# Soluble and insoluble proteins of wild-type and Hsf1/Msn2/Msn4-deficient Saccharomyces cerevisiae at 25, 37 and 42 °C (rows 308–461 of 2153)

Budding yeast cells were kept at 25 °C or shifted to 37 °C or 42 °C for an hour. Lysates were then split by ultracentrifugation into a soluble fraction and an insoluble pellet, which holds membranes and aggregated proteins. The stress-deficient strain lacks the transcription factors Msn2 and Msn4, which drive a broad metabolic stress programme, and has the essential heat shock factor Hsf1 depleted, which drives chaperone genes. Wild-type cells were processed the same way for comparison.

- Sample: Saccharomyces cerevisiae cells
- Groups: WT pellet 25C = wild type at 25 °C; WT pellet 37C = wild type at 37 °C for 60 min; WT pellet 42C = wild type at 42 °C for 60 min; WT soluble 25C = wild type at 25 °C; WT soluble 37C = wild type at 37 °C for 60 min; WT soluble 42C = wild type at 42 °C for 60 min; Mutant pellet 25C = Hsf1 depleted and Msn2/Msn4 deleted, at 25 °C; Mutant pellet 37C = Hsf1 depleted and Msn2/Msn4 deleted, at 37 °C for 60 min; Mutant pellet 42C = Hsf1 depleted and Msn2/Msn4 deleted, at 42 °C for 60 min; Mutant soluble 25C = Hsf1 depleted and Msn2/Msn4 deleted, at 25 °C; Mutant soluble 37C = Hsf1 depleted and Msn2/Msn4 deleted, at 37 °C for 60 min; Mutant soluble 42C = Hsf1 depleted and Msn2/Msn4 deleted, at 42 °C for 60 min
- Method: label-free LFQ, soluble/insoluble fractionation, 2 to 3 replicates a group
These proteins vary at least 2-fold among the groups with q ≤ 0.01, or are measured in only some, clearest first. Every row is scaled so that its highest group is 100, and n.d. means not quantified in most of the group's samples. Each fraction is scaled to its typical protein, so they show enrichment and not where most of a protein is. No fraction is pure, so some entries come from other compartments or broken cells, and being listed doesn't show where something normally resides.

| gene | WT pellet 25C | WT pellet 37C | WT pellet 42C | WT soluble 25C | WT soluble 37C | WT soluble 42C | Mutant pellet 25C | Mutant pellet 37C | Mutant pellet 42C | Mutant soluble 25C | Mutant soluble 37C | Mutant soluble 42C |
| --- | --- | --- | --- | --- | --- | --- | --- | --- | --- | --- | --- | --- |
| CIR2 | 75 | 35 | 55 | 1 | 6 | 4 | 100 | 35 | 45 | 3 | 1 | 2 |
| PDC1 | 18 | 11 | 18 | 75 | 85 | 87 | 17 | 19 | 30 | 80 | 100 | 92 |
| WHI2 | 78 | 71 | 68 | 15 | 5 | 12 | 100 | 62 | 45 | 16 | 13 | 6 |
| SDH3 | 82 | 93 | 63 | n.d. | 2 | 3 | 100 | 49 | 49 | n.d. | n.d. | n.d. |
| TRR1 | 14 | 9 | 15 | 62 | 100 | 85 | 10 | 13 | 15 | 62 | 67 | 98 |
| HPM1 | 12 | n.d. | 20 | 81 | 86 | 83 | 1 | 10 | 17 | 96 | 96 | 100 |
| FRD1 | 12 | 14 | 28 | 57 | 100 | 67 | 8 | 24 | 21 | 53 | 58 | 67 |
| COX15 | 97 | 100 | 68 | 2 | 2 | 3 | 53 | 60 | 51 | 2 | 3 | 3 |
| CPR5 | 8 | 22 | 9 | 58 | 100 | 59 | 6 | 1 | 4 | 45 | 45 | 57 |
| MMF1 | 13 | 12 | 12 | 78 | 100 | 82 | 9 | 9 | 8 | 61 | 77 | 87 |
| ERG8 | 10 | 6 | 25 | 92 | 100 | 96 | 12 | 16 | 36 | 83 | 85 | 60 |
| ARA1 | 14 | 13 | 26 | 58 | 100 | 79 | 9 | 13 | 15 | 43 | 56 | 74 |
| SSO2 | 82 | 85 | 79 | 6 | 6 | 9 | 100 | 75 | 55 | 8 | 11 | 17 |
| KRE33 | 100 | 80 | 83 | 33 | 28 | 21 | 76 | 59 | 70 | 30 | 22 | 4 |
| OCH1 | 100 | 84 | 48 | n.d. | 2 | n.d. | 97 | 97 | 65 | n.d. | n.d. | n.d. |
| RLP7 | 92 | 54 | 52 | 45 | 26 | 20 | 100 | 39 | 35 | 38 | 17 | 6 |
| RCN2 | 9 | 8 | 7 | 48 | 90 | 91 | 1 | 12 | 22 | 33 | 88 | 100 |
| UBX2 | 77 | 100 | 45 | n.d. | 3 | 3 | 89 | 62 | 39 | n.d. | n.d. | n.d. |
| TIM11 | 95 | 73 | 80 | 8 | 3 | 7 | 100 | 49 | 51 | 8 | 4 | 6 |
| PGK1 | 15 | 14 | 14 | 45 | 100 | 79 | 12 | 17 | 12 | 42 | 85 | 66 |
| EFM5 | 21 | 6 | 58 | 100 | 68 | 60 | 18 | 36 | 74 | 75 | 95 | 25 |
| UGA1 | 8 | 25 | 45 | 44 | 100 | 62 | 3 | 28 | 9 | 37 | 42 | 57 |
| TRP1 | 11 | 10 | 50 | 92 | 73 | 18 | 8 | 43 | 38 | 100 | 31 | 10 |
| SOL3 | 12 | 7 | 4 | 58 | 70 | 69 | 8 | 11 | 7 | 67 | 94 | 100 |
| ATG27 | 72 | 100 | 58 | n.d. | n.d. | 6 | 71 | 47 | 41 | 4 | n.d. | 2 |
| IDI1 | 19 | 9 | 20 | 87 | 76 | 77 | 17 | 14 | 39 | 100 | 87 | 89 |
| TPO3 | 44 | 100 | 72 | n.d. | 2 | n.d. | 60 | 74 | 27 | n.d. | 6 | n.d. |
| HOC1 | 74 | 63 | 55 | n.d. | 3 | n.d. | 100 | 53 | 37 | n.d. | n.d. | n.d. |
| SEC66 | 85 | 75 | 80 | n.d. | n.d. | 2 | 100 | 81 | 59 | n.d. | n.d. | n.d. |
| GAS1 | 74 | 65 | 69 | 12 | 11 | 12 | 100 | 50 | 57 | 14 | 14 | 16 |
| SBH2 | 40 | 100 | 43 | <1 | n.d. | 2 | 42 | 61 | 21 | n.d. | n.d. | n.d. |
| YMR226C | 16 | 12 | 14 | 77 | 78 | 97 | 16 | 28 | 27 | 83 | 79 | 100 |
| TOM71 | 79 | 81 | 79 | n.d. | 2 | n.d. | 100 | 62 | 71 | n.d. | n.d. | n.d. |
| YCK1 | 100 | 53 | 40 | 5 | n.d. | 4 | 57 | 89 | 18 | 4 | 2 | 4 |
| URB1 | 93 | 77 | 80 | 20 | 6 | 9 | 100 | 47 | 70 | 21 | 6 | 1 |
| SUA5 | 5 | n.d. | n.d. | 78 | 88 | 80 | 10 | 7 | n.d. | 95 | 78 | 100 |
| FCY1 | 13 | 9 | 18 | 79 | 80 | 87 | 10 | 16 | 32 | 86 | 100 | 62 |
| ECM33 | 88 | 80 | 62 | 13 | 12 | 17 | 100 | 67 | 61 | 15 | 16 | 16 |
| RRP5 | 99 | 78 | 91 | 38 | 25 | 23 | 100 | 53 | 66 | 31 | 24 | 10 |
| MDJ1 | 44 | 64 | 100 | n.d. | 3 | 6 | 49 | 29 | 27 | n.d. | 2 | n.d. |
| VOA1 | 85 | 73 | 41 | 4 | 1 | n.d. | 100 | 31 | 28 | 5 | n.d. | n.d. |
| PWP2 | 100 | 64 | 71 | 10 | 3 | 8 | 88 | 50 | 42 | 12 | 5 | 2 |
| OYE2 | 16 | 14 | 26 | 73 | 90 | 100 | 13 | 74 | 61 | 69 | 97 | 97 |
| ASN1 | 22 | 13 | 17 | 81 | 62 | 89 | 19 | 25 | 27 | 84 | 100 | 96 |
| SEC4 | 92 | 89 | 68 | 13 | 12 | 16 | 100 | 63 | 61 | 14 | 19 | 17 |
| FBA1 | 13 | 9 | 13 | 50 | 93 | 78 | 12 | 19 | 18 | 50 | 100 | 98 |
| NAN1 | 100 | 84 | 84 | 25 | 18 | 26 | 94 | 58 | 56 | 20 | 15 | 12 |
| OLE1 | 100 | 75 | 64 | <1 | n.d. | 2 | 91 | 30 | 42 | 2 | n.d. | n.d. |
| TRX1 | 18 | 9 | 12 | 92 | 94 | 71 | 19 | 11 | 18 | 100 | 73 | 97 |
| DIA1 | n.d. | <1 | 4 | 3 | <1 | 5 | n.d. | 4 | 100 | <1 | 2 | 15 |
| GPA2 | 66 | 59 | 80 | 3 | 4 | 5 | 35 | 100 | 84 | 5 | n.d. | n.d. |
| RAF1 | 1 | 6 | 10 | <1 | 1 | n.d. | 2 | 100 | 19 | <1 | <1 | n.d. |
| DCS1 | 7 | 23 | 47 | 37 | 100 | 56 | 4 | 24 | 8 | 26 | 22 | 31 |
| LEU1 | 28 | 8 | 27 | 70 | 57 | 69 | 36 | 28 | 57 | 89 | 100 | 94 |
| PET10 | 100 | 77 | 81 | 14 | 19 | 22 | 88 | 50 | 46 | 12 | 13 | 19 |
| REB1 | 7 | n.d. | 7 | 38 | 65 | 71 | 4 | 3 | 16 | 73 | 100 | 83 |
| GTT1 | 32 | 100 | 59 | n.d. | 4 | n.d. | 55 | 58 | 49 | 2 | n.d. | n.d. |
| LSB5 | 6 | 5 | 10 | 38 | 41 | 44 | 5 | 6 | 8 | 57 | 100 | 45 |
| AAH1 | 19 | 9 | 30 | 97 | 73 | 95 | 17 | 20 | 40 | 100 | 88 | 77 |
| DLD1 | 100 | 50 | 73 | <1 | 20 | 5 | 79 | 23 | 23 | 6 | 20 | <1 |
| GBP2 | 64 | 51 | 100 | 82 | 63 | 34 | 54 | 39 | 88 | 68 | 54 | 3 |
| LTP1 | n.d. | 3 | n.d. | 53 | 70 | 54 | 4 | 4 | n.d. | 75 | 100 | 96 |
| CMK2 | 2 | 1 | 8 | 3 | 6 | 4 | <1 | 8 | 100 | 4 | 3 | 8 |
| SUP45 | 87 | 67 | 88 | 49 | 42 | 37 | 79 | 67 | 100 | 47 | 31 | 9 |
| SOL1 | 6 | 6 | 10 | 50 | 100 | 87 | 5 | 16 | 10 | 50 | 68 | 92 |
| AYR1 | 56 | 100 | 56 | 12 | 11 | 14 | 51 | 54 | 30 | 4 | 8 | 6 |
| AIM24 | 95 | 94 | 70 | n.d. | n.d. | n.d. | 100 | 64 | 53 | n.d. | 3 | n.d. |
| YLR118C | n.d. | n.d. | 7 | 77 | 100 | 74 | 3 | 6 | n.d. | 50 | 50 | 73 |
| VTI1 | 71 | 83 | 65 | 10 | 11 | 11 | 80 | 90 | 100 | 12 | 17 | 13 |
| ABP1 | 11 | 11 | 13 | 45 | 61 | 50 | 14 | 17 | 17 | 56 | 100 | 63 |
| GCY1 | n.d. | 7 | 18 | 15 | 100 | 34 | n.d. | n.d. | 4 | 14 | 17 | 16 |
| THR4 | 18 | 9 | 11 | 58 | 75 | 79 | 16 | 13 | 12 | 68 | 84 | 100 |
| UTP15 | 100 | 77 | 78 | 23 | 16 | 21 | 98 | 68 | 52 | 18 | 18 | 10 |
| SEC62 | 100 | 70 | 74 | n.d. | n.d. | 4 | 59 | 68 | 49 | n.d. | n.d. | n.d. |
| MNN9 | 89 | 71 | 66 | n.d. | 46 | 5 | 100 | 82 | 56 | n.d. | n.d. | n.d. |
| IMP4 | 92 | 66 | 70 | 22 | 11 | 20 | 100 | 63 | 43 | 26 | 21 | 6 |
| ENO1 | 9 | 18 | 33 | 23 | 100 | 68 | 5 | 39 | 20 | 18 | 31 | 28 |
| HEH2 | 85 | 80 | 50 | 6 | 3 | 7 | 100 | 37 | 28 | 7 | 5 | 8 |
| HXK2 | 18 | 12 | 17 | 73 | 73 | 74 | 15 | 19 | 24 | 64 | 88 | 100 |
| PNP1 | 9 | 5 | 10 | 68 | 58 | 64 | 7 | 26 | 24 | 87 | 66 | 100 |
| STT3 | 98 | 94 | 66 | n.d. | n.d. | 3 | 100 | 56 | 57 | n.d. | n.d. | 3 |
| AHP1 | 10 | 17 | 20 | 28 | 100 | 78 | 8 | 7 | 11 | 22 | 24 | 26 |
| MVD1 | 27 | 13 | 22 | 69 | 64 | 82 | 25 | 25 | 31 | 83 | 78 | 100 |
| YLH47 | 91 | 69 | 100 | 4 | 3 | 4 | 88 | 75 | 88 | 2 | 2 | 4 |
| ARG4 | 16 | 8 | 19 | 77 | 100 | 69 | 12 | 30 | 27 | 72 | 82 | 87 |
| PGI1 | 19 | 14 | 22 | 60 | 88 | 81 | 17 | 36 | 32 | 67 | 100 | 83 |
| ECM14 | 10 | 8 | 11 | 40 | 53 | 51 | 9 | 12 | 6 | 45 | 45 | 100 |
| APA1 | 14 | 13 | 31 | 64 | 100 | 78 | 12 | 15 | 34 | 71 | 63 | 21 |
| DYS1 | 19 | 10 | 14 | 82 | 100 | 97 | 16 | 17 | 19 | 81 | 88 | 98 |
| YBR096W | 79 | 100 | 67 | n.d. | n.d. | 2 | 96 | 67 | 30 | n.d. | n.d. | n.d. |
| YPT1 | 87 | 100 | 86 | 14 | 17 | 17 | 100 | 64 | 64 | 14 | 17 | 17 |
| STV1 | 100 | 100 | 49 | 3 | 4 | n.d. | 92 | 65 | 58 | n.d. | n.d. | n.d. |
| APE1 | 11 | 32 | 30 | 33 | 100 | 61 | 5 | 35 | 11 | 18 | 40 | 19 |
| TRM2 | 24 | 6 | 31 | 100 | 68 | 79 | 13 | 13 | 36 | 84 | 71 | 39 |
| RPL4B | 75 | 75 | 31 | 9 | 8 | 13 | 100 | 40 | 21 | 6 | 7 | 6 |
| PMR1 | 100 | 50 | 19 | 3 | 1 | 6 | 38 | 24 | 38 | 5 | n.d. | <1 |
| NCE102 | 88 | 100 | 77 | n.d. | 2 | 3 | 49 | 29 | 38 | <1 | n.d. | n.d. |
| SPE2 | n.d. | n.d. | n.d. | 69 | 72 | 67 | n.d. | 3 | n.d. | 100 | 60 | 76 |
| SPE3 | 14 | 11 | 14 | 66 | 81 | 81 | 12 | 18 | 18 | 68 | 75 | 100 |
| RPL43B/RPL43A | 72 | 100 | 45 | 11 | 9 | 17 | 100 | 53 | 44 | 11 | 14 | 13 |
| SAM2 | 22 | 12 | 28 | 58 | 64 | 78 | 23 | 27 | 30 | 66 | 100 | 85 |
| UTP22 | 92 | 87 | 63 | 28 | 18 | 22 | 100 | 61 | 36 | 21 | 13 | 7 |
| GRX4 | 15 | 5 | 23 | 39 | 41 | 52 | 13 | 27 | 37 | 56 | 100 | 58 |
| FSH1 | 14 | 9 | 9 | 59 | 74 | 83 | 14 | 9 | 8 | 80 | 78 | 100 |
| YTA12 | 100 | 82 | 52 | 3 | n.d. | n.d. | 76 | 43 | 43 | 3 | 3 | 6 |
| BAT2 | 20 | 16 | 20 | 71 | 69 | 73 | 20 | 38 | 28 | 97 | 86 | 100 |
| BNA3 | 3 | 4 | 6 | 62 | 86 | 83 | 4 | 41 | 37 | 72 | 100 | 92 |
| SVP26 | 86 | 80 | 48 | 4 | n.d. | 5 | 100 | 67 | 36 | 5 | n.d. | n.d. |
| RHO3 | 95 | 93 | 66 | 17 | 13 | 12 | 96 | 81 | 100 | 19 | 12 | 11 |
| CBP3 | 72 | 88 | 65 | n.d. | 1 | n.d. | 100 | 91 | 52 | n.d. | n.d. | n.d. |
| PSA1 | 21 | 12 | 18 | 62 | 70 | 75 | 18 | 22 | 22 | 67 | 87 | 100 |
| AIM2 | 3 | 6 | n.d. | 46 | 62 | 54 | 5 | 14 | n.d. | 69 | 52 | 100 |
| ANR2 | 100 | 84 | 78 | 25 | 3 | n.d. | 97 | 93 | 64 | 30 | 42 | 36 |
| NOG1 | 93 | 66 | 67 | 31 | 18 | 16 | 100 | 53 | 57 | 27 | 16 | 12 |
| ADH6 | 11 | 5 | 7 | 62 | 53 | 61 | 9 | 13 | 10 | 68 | 72 | 100 |
| APT1 | 21 | 12 | 20 | 82 | 78 | 92 | 18 | 18 | 24 | 81 | 76 | 100 |
| RKI1 | 14 | 8 | 16 | 73 | 48 | 70 | 13 | 11 | 11 | 70 | 63 | 100 |
| ADO1 | 18 | 12 | 16 | 62 | 88 | 86 | 17 | 15 | 26 | 78 | 77 | 100 |
| RPS29A | 77 | 100 | 62 | 9 | 6 | 15 | 88 | 60 | 38 | 8 | 11 | 11 |
| HPT1 | 25 | 8 | 16 | 100 | 76 | 82 | 15 | 8 | 15 | 86 | 63 | 84 |
| CYS4 | 32 | 16 | 28 | 89 | 96 | 97 | 29 | 29 | 39 | 87 | 100 | 100 |
| SBA1 | 15 | 11 | 13 | 63 | 83 | 100 | 10 | 9 | 12 | 57 | 72 | 92 |
| PIN3 | 6 | 25 | 29 | 33 | 58 | 100 | 6 | 12 | 14 | 45 | 61 | 79 |
| YGR250C | 18 | 46 | 100 | 14 | 20 | 54 | 19 | 57 | 84 | 17 | n.d. | 4 |
| TVP23 | 65 | 100 | 58 | n.d. | 9 | n.d. | 81 | 86 | 53 | n.d. | n.d. | 3 |
| SFB2 | 25 | 27 | 55 | 6 | 3 | 3 | 37 | 100 | 56 | 4 | n.d. | n.d. |
| KTR3 | 100 | 62 | 41 | n.d. | 4 | 4 | 83 | 45 | 56 | n.d. | n.d. | 4 |
| YBR085C-A | n.d. | 2 | 2 | 8 | 100 | 79 | n.d. | n.d. | n.d. | 8 | 10 | 33 |
| TRX2 | 14 | 20 | 15 | 47 | 100 | 91 | 14 | 12 | 17 | 52 | 59 | 74 |
| YNL134C | 12 | 10 | 15 | 57 | 100 | 88 | 10 | 11 | 9 | 54 | 59 | 76 |
| MET17 | 12 | 12 | 21 | 24 | 37 | 32 | 18 | 100 | 53 | 50 | 57 | 55 |
| TYW1 | 65 | 63 | 37 | n.d. | 3 | n.d. | 100 | 43 | 37 | n.d. | 4 | n.d. |
| RPL27A/RPL27B | 90 | 100 | 52 | 18 | 11 | 21 | 99 | 60 | 42 | 16 | 13 | 17 |
| RFA2 | 8 | 3 | 10 | 63 | 78 | 73 | 8 | 15 | 18 | 70 | 84 | 100 |
| POM152 | 95 | 83 | 62 | 3 | 6 | 13 | 100 | 37 | 32 | 10 | n.d. | 9 |
| MCD4 | 38 | 36 | 39 | n.d. | n.d. | n.d. | 33 | 100 | 46 | n.d. | n.d. | 3 |
| UTP21 | 70 | 70 | 65 | 20 | 10 | 15 | 100 | 39 | 27 | 12 | 9 | 3 |
| PSG1 | 80 | 100 | 37 | 4 | 4 | 7 | 96 | 36 | 36 | 4 | 5 | 4 |
| EDC3 | 67 | 63 | 100 | 25 | 19 | 10 | 54 | 75 | 97 | 35 | 6 | 7 |
| COX1 | 68 | 65 | 29 | n.d. | n.d. | 8 | 100 | 56 | 42 | 2 | n.d. | 5 |
| TRP2 | 14 | 7 | 23 | 82 | 62 | 82 | 16 | 29 | 29 | 86 | 92 | 100 |
| SMT3 | 11 | 9 | 18 | 82 | 100 | 55 | 11 | 49 | 28 | 96 | 73 | 43 |
| YPS1 | 40 | 67 | 39 | 4 | 7 | 9 | 33 | 100 | 38 | 5 | 11 | 16 |
| RTS3 | n.d. | 16 | 38 | 4 | 5 | 89 | 5 | 40 | 65 | 4 | 59 | 100 |
| MIC26 | 86 | 46 | 32 | n.d. | 6 | n.d. | 100 | 42 | 41 | n.d. | 4 | n.d. |
| PLP2 | 5 | 5 | 11 | 78 | 74 | 62 | n.d. | 6 | 12 | 100 | 78 | 85 |
| ADI1 | 15 | 5 | 39 | 64 | 37 | 58 | 21 | 29 | 82 | 100 | 65 | 38 |
| YBR242W | 17 | 2 | 22 | 83 | 71 | 57 | 14 | 17 | 9 | 100 | 48 | 75 |
| HIS7 | 15 | 3 | 11 | 73 | 74 | 82 | 15 | 18 | 15 | 78 | 96 | 100 |
| VAN1 | 100 | 74 | 76 | n.d. | 3 | n.d. | 66 | 62 | 40 | n.d. | n.d. | n.d. |
| MGE1 | 12 | 17 | 10 | 59 | 47 | 50 | 11 | 11 | 13 | 67 | 100 | 64 |
| YGR111W | 5 | 4 | 21 | 49 | 100 | 90 | n.d. | 10 | 11 | 36 | 55 | 50 |
| RNR4 | 22 | 13 | 20 | 73 | 82 | 91 | 20 | 18 | 33 | 76 | 91 | 100 |
| YRB2 | 13 | 7 | 15 | 73 | 62 | 74 | 12 | 7 | 8 | 51 | 100 | 99 |